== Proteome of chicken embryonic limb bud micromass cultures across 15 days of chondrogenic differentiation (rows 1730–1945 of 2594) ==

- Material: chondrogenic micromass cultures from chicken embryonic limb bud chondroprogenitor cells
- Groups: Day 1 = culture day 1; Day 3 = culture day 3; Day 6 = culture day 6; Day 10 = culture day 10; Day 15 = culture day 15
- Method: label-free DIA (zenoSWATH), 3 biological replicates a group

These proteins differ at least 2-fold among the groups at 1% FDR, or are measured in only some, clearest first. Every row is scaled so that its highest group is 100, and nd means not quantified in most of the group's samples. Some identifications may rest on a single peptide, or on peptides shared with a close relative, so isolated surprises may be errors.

gene,description,Day 1,Day 3,Day 6,Day 10,Day 15
BAG2,BAG domain-containing protein,40,44,41,85,100
RMDN3,Uncharacterized protein,100,nd,35,44,31
ABCC3,Uncharacterized protein,42,67,100,77,56
PAXBP1,GCFC domain-containing protein,100,39,40,17,31
ARBP,Attachment region binding protein,56,58,38,83,100
IMP3,S4 RNA-binding domain-containing protein,100,62,42,45,54
CISD2,ZnF_CDGSH domain-containing protein,47,67,80,100,81
BMS1,Bms1-type G domain-containing protein,100,67,48,45,49
ANKRD46,ANK_REP_REGION domain-containing protein,100,27,nd,nd,nd
IVNS1ABP,BTB domain-containing protein,36,62,74,52,100
RPS29,40S ribosomal protein S29,71,100,45,81,96
RCJMB04_4g15,Pol_alpha_B_N domain-containing protein,100,nd,29,nd,nd
PHF14,Uncharacterized protein,100,68,46,51,35
UBR5,Uncharacterized protein,100,83,65,51,44
SLC17A8,Vesicular glutamate transporter 3,43,nd,nd,100,41
TRMT10C,Mitochondrial ribonuclease P protein 1,100,76,63,65,45
LOC427025,Nipped-B protein,98,100,69,43,44
DDX47,RNA helicase,100,57,41,45,56
Q6J4Y8,RNA-binding protein FUS,100,66,32,nd,nd
SETD7,Histone-lysine N-methyltransferase SETD7,59,44,33,42,100
NFS1,"Cysteine desulfurase, mitochondrial",100,43,42,52,47
MITF,BHLH domain-containing protein,72,40,32,74,100
CLASP1,Uncharacterized protein,100,75,51,53,44
CRISPLD1,Cysteine-rich secretory protein LCCL domain-containing 1,100,22,72,100,nd
DHRSX,Uncharacterized protein,34,35,39,61,100
PTRF,Leucine zipper protein,nd,34,36,68,100
BRD2,Uncharacterized protein,100,78,35,27,nd
RPAP3,RNA polymerase II-associated protein 3,100,49,36,66,57
EML5,Uncharacterized protein,nd,37,nd,100,nd
ZC3H7A,Uncharacterized protein,79,100,77,53,37
RBM7,RRM domain-containing protein,100,38,40,42,35
PPP4R1,WRNPLPNID domain-containing protein,100,64,47,60,37
CCDC80,Coiled-coil domain-containing protein 80,40,44,48,100,43
RSL24D1,TRASH domain-containing protein,100,36,nd,35,nd
CPSF2,Cleavage and polyadenylation specificity factor subunit 2,100,92,60,56,50
IFR1,Interferon-related developmental regulator 1,61,nd,28,64,100
ZMYND8,Uncharacterized protein,100,65,60,36,43
RCC1,Uncharacterized protein,100,50,60,48,52
HM13,Uncharacterized protein,49,73,88,100,97
A0A3Q2TZR3,Uncharacterized protein,80,100,61,37,37
FFAR3a,Free fatty acid receptor 3a,53,28,nd,nd,100
RFLNA,Uncharacterized protein,51,100,81,43,38
NT5C1B,Uncharacterized protein,42,48,58,67,100
ZNF423,Uncharacterized protein,100,57,26,nd,nd
RBMS1,Uncharacterized protein,74,46,100,70,79
NAP1L4,Uncharacterized protein,100,50,92,75,96
MAP2K2,Dual-specificity mitogen-activated protein kinase kinase 2,100,50,39,41,28
POLR1A,DNA-directed RNA polymerase subunit,100,52,47,39,42
CYP2AC1,"Cytochrome P450, family 2, subfamily AC, polypeptide 1",36,72,91,100,50
EMC6,ER membrane protein complex subunit 6,100,22,25,49,33
CLCN5,Chloride channel protein,27,53,61,92,100
NAA16,TPR_REGION domain-containing protein,46,79,84,93,100
P79994,DNA topoisomerase I,100,18,nd,nd,nd
NAPA,Uncharacterized protein,100,39,59,57,60
AK4,Nucleoside-diphosphate kinase,55,42,52,82,100
TCOF1,LisH domain-containing protein,100,52,47,47,64
PRKAR1A,cAMP-dependent protein kinase type I-alpha regulatory subunit,100,39,44,50,50
SGSH,Uncharacterized protein,nd,37,60,50,100
SMARCD3,SWIB domain-containing protein,100,51,35,nd,nd
A0A3Q2TT45,Uncharacterized protein,42,80,100,89,76
GLRX,Glutaredoxin-1,nd,nd,40,59,100
A0A1D5PUG2,Sarcosine dehydrogenase,42,97,100,70,56
TTC38,Tetratricopeptide repeat protein 38,41,73,100,89,80
ASAP2,Uncharacterized protein,37,nd,nd,nd,100
TBL3,WD_REPEATS_REGION domain-containing protein,100,60,49,47,54
MAP3K20,Protein kinase domain-containing protein,42,64,89,100,90
DDX18,RNA helicase,100,61,50,47,57
A0A3Q2U1W1,Uncharacterized protein,39,93,100,83,69
ARHGEF17,Uncharacterized protein,77,100,77,43,32
FAM169A,Uncharacterized protein,100,87,89,83,35
GGACT,Gamma-glutamylaminecyclotransferase,29,nd,46,52,100
SIRT1,Deacetylase sirtuin-type domain-containing protein,100,40,23,nd,nd
CYB5B,Cytochrome b5 heme-binding domain-containing protein,94,100,49,89,80
CDC40,WD_REPEATS_REGION domain-containing protein,100,86,78,56,48
RBBP5,WD_REPEATS_REGION domain-containing protein,89,100,71,57,48
A0A3Q2UIZ8,Uncharacterized protein,100,35,44,24,31
NOC2L,Nucleolar complex protein 2 homolog,100,72,58,49,61
NOL9,CLP1_P domain-containing protein,100,93,87,48,47
MYO1A,Unconventional myosin-Ia,100,75,63,41,43
RBBP7,Histone-binding protein RBBP7,64,100,72,52,45
AADAT,Aminotran_1_2 domain-containing protein,41,89,100,82,68
PM5,SpaA domain-containing protein,48,76,82,100,97
PBEF1,Nicotinamide phosphoribosyltransferase,65,50,57,84,100
LRRC1,PDZ domain-containing protein,100,nd,nd,35,nd
DSCC1,Sister chromatid cohesion protein DCC1,100,57,44,nd,29
PCBP4,Uncharacterized protein,100,69,39,38,nd
L7NTD0,Homeobox C11,90,100,66,37,nd
MYBPC3,"Myosin-binding protein C, cardiac-type",40,66,63,30,100
QTRT2,Queuine tRNA-ribosyltransferase accessory subunit 2,100,55,60,45,41
ANK3,Uncharacterized protein,100,64,70,46,30
TRAPPC3,Trafficking protein particle complex subunit,100,39,59,52,45
SLC38A3,Aa_trans domain-containing protein,nd,nd,nd,100,32
PPP3CA,Serine/threonine-protein phosphatase,42,72,100,78,75
NUP58,Uncharacterized protein,100,41,30,44,54
D0VX26,Cytochrome c,100,54,43,60,38
LOC107050551,Protein kinase domain-containing protein,99,77,25,100,96
WARS,"Tryptophan--tRNA ligase, cytoplasmic",57,48,48,69,100
Q0MRC6,Porcupine C,45,79,100,78,66
SBF2,Uncharacterized protein,35,33,56,100,81
rap,Receptor-associated protein,61,45,69,93,100
POLR1E,Uncharacterized protein,100,61,31,47,34
CFDP1,Craniofacial development protein 1,100,nd,nd,nd,37
PHF20L1,PHD finger protein 20-like protein 1,100,57,nd,29,nd
GTF2B,General transcription factor TFIIB,100,40,40,59,42
RCJMB04_33j6,PX domain-containing protein,77,79,47,87,100
PAAF1,Proteasomal ATPase-associated factor 1,46,68,72,96,100
SPTLC1,Aminotran_1_2 domain-containing protein,100,70,56,58,39
RFTN1,Raftlin,48,85,96,100,90
A0A1D5PDJ8,Corrinoid adenosyltransferase,32,71,85,100,70
CRELD1,Uncharacterized protein,44,62,99,77,100
PRIM2,DNA primase large subunit,100,72,40,25,52
BRD7,Bromodomain-containing protein 7,100,54,31,nd,nd
ALG5,Dolichyl-phosphate beta-glucosyltransferase,66,49,41,100,92
MINA,Bifunctional lysine-specific demethylase and histidyl-hydroxylase,100,57,48,38,43
TRIM25,Tripartite motif containing 25,42,43,95,81,100
RERE,Uncharacterized protein,98,56,30,41,100
LOC420992,U1-type domain-containing protein,100,76,34,35,nd
HSDL1,Hydroxysteroid dehydrogenase-like protein 1,38,85,88,87,100
INTS7,Integrator complex subunit 7,100,69,71,60,49
DSE,Uncharacterized protein,40,55,100,98,74
TBC1D23,TBC1 domain family member 23,48,76,94,95,100
PITPNA,Uncharacterized protein,39,72,76,75,100
KDELC2,CAP10 domain-containing protein,35,53,88,93,100
PHIP,Uncharacterized protein,100,82,64,54,42
PTGES,Glutathione transferase,nd,nd,nd,100,28
A0A3Q2UHD3,Mitochondrial ribosomal protein L4,100,95,70,59,47
RABGAP1L,Rab GTPase-activating protein 1-like,43,83,98,100,95
UBE2K,E2 ubiquitin-conjugating enzyme,100,47,46,44,45
ECSIT,"Evolutionarily conserved signaling intermediate in Toll pathway, mitochondrial",100,43,57,41,36
ST3GAL1,"ST3 beta-galactoside alpha-2,3-sialyltransferase 1",50,100,64,68,37
HECTD1,HECT-type E3 ubiquitin transferase,75,60,48,86,100
NOL11,Nucleolar protein 11,100,59,43,45,50
CYP1B1,Uncharacterized protein,38,100,98,59,nd
A0A1D5P000,HEAT repeat-containing protein 1,100,36,34,54,47
UNC45A,TPR_REGION domain-containing protein,100,66,45,70,75
LOC107049545,Cytochrome c oxidase polypeptide Vb,41,62,100,58,59
ARRDC1,Arrestin_C domain-containing protein,38,68,71,100,90
AVL9,UDENN domain-containing protein,100,41,27,nd,nd
ACOX1,Acyl-coenzyme A oxidase,51,55,47,75,100
AGO2,Protein argonaute-2,36,57,56,84,100
DDHD1,DDHD domain-containing protein,43,67,74,64,100
XYLT1,Peptide O-xylosyltransferase 1,nd,24,89,100,78
ABCG2,ATP-binding cassette sub-family G member 2,38,53,80,77,100
DERL2,Derlin,39,80,96,92,100
CRYZ,PKS_ER domain-containing protein,46,76,89,81,100
DGCR8,DGCR8 microprocessor complex subunit,100,81,34,27,nd
PES1,Pescadillo homolog,100,65,45,46,48
RCJMB04_4k20,Brix domain-containing protein 2,81,48,35,31,100
FOXP4L,Fork-head domain-containing protein,nd,nd,27,nd,100
CTNNB1,Uncharacterized protein,100,88,43,52,43
APOBEC2,CMP/dCMP-type deaminase domain-containing protein,nd,100,68,35,nd
GNL2,Nucleolar GTP-binding protein 2,100,74,40,50,57
NUP205,Uncharacterized protein,100,62,56,50,54
SRSF6,Uncharacterized protein,100,64,55,43,39
ZBTB8OS,Protein archease,42,65,59,71,100
LOC107049580,Uncharacterized protein,100,55,71,62,28
BRD3,Uncharacterized protein,100,59,46,36,39
ANLN,PH domain-containing protein,100,44,32,23,58
FHL3,Uncharacterized protein,48,74,85,81,100
DSCR3,Vacuolar protein sorting-associated protein 26C,42,60,89,77,100
PSMC1,26S proteasome regulatory subunit 4,100,53,47,47,50
LOC107056801,HD domain-containing protein,23,29,nd,56,100
COPS4,COP9 signalosome complex subunit 4,100,44,65,55,65
GOLPH3,Uncharacterized protein,80,71,42,100,90
A0A1D5P8W3,Glycine N-methyltransferase,72,100,77,41,nd
CTCF,Transcriptional repressor CTCF,89,100,87,51,37
ITPRIP,"Inositol 1,4,5-trisphosphate receptor-interacting protein",60,55,77,100,30
HEBP1,Heme-binding protein 1,39,51,100,43,53
SLC9A6,Sodium/hydrogen exchanger,34,68,64,66,100
CFAP20,Cilia- and flagella-associated protein 20,48,85,100,83,68
CCNK,Uncharacterized protein,100,81,65,56,42
CAV1,Caveolin,nd,nd,36,36,100
ANXA1,Maillard deglycase,31,57,74,71,100
MRPL54,Uncharacterized protein,100,40,nd,35,nd
NDUFA12,NADH dehydrogenase [ubiquinone] 1 alpha subcomplex subunit 12,100,83,92,54,48
BPNT1,Uncharacterized protein,50,85,100,77,83
C20orf27,Calponin-homology (CH) domain-containing protein,37,86,88,100,56
PARD6B,PAR6B,100,43,nd,nd,nd
ODC1,Ornithine decarboxylase,100,84,21,nd,nd
BCAS3,BCAS3 domain-containing protein,37,72,100,63,52
LAMC1,Uncharacterized protein,100,80,73,69,49
TPPP3,Tubulin polymerization-promoting protein family member 3,29,nd,48,100,nd
ANO5,Anoctamin,49,48,85,88,100
CALM1,Uncharacterized protein,40,58,54,93,100
PSMC6,AAA domain-containing protein,100,59,46,65,65
MELTF,Ovotransferrin,nd,nd,31,100,40
DDX54,ATP-dependent RNA helicase,100,58,48,44,41
TAF6,TAF domain-containing protein,100,27,36,45,50
MTCH1,Uncharacterized protein,35,63,100,91,85
ROR2,Receptor tyrosine kinase-like orphan receptor 2,100,92,70,60,40
AHCYL1,AdoHcyase_NAD domain-containing protein,45,87,93,95,100
CSNK1D,Protein kinase domain-containing protein,76,100,70,63,44
DHX38,RNA helicase,100,57,40,44,40
CROT,Carn_acyltransf domain-containing protein,52,58,47,63,100
ACHE,Acetylcholinesterase,89,100,43,nd,nd
IKBKAP,Elongator complex protein 1,96,100,77,69,43
POLR2C,RPOLD domain-containing protein,100,97,81,69,49
CD44,CD44 antigen,51,81,31,100,nd
FLNA,Uncharacterized protein,40,89,85,87,100
ATG101,Autophagy-related protein 101,43,49,64,72,100
CNOT8,Poly(A)-specific ribonuclease,100,28,nd,nd,nd
ARFGAP3,Arf-GAP domain-containing protein,49,62,93,100,92
YWHAE,14-3-3 epsilon,26,48,71,100,91
FAM96A,FeS_assembly_P domain-containing protein,100,56,25,28,51
BMP1,Metalloendopeptidase,43,63,65,100,43
DDX41,RNA helicase,100,73,56,51,45
SIX5,Homeobox domain-containing protein,76,100,25,29,nd
SUGP2,Uncharacterized protein,100,73,53,43,nd
STAU1,Double-stranded RNA-binding protein Staufen homolog 2,100,86,51,55,47
SLC9A3R2,Na(+)/H(+) exchange regulatory cofactor NHE-RF,100,37,43,43,32
BICC1,SAM domain-containing protein,100,34,63,48,46
RPP40,Uncharacterized protein,89,100,25,62,88
TTYH3,Protein tweety homolog,100,75,99,46,42
DAG1,Alpha-dystroglycan,39,44,42,100,70
IPO13,Importin-13,100,83,68,48,55
STEAP3,Uncharacterized protein,100,27,43,34,37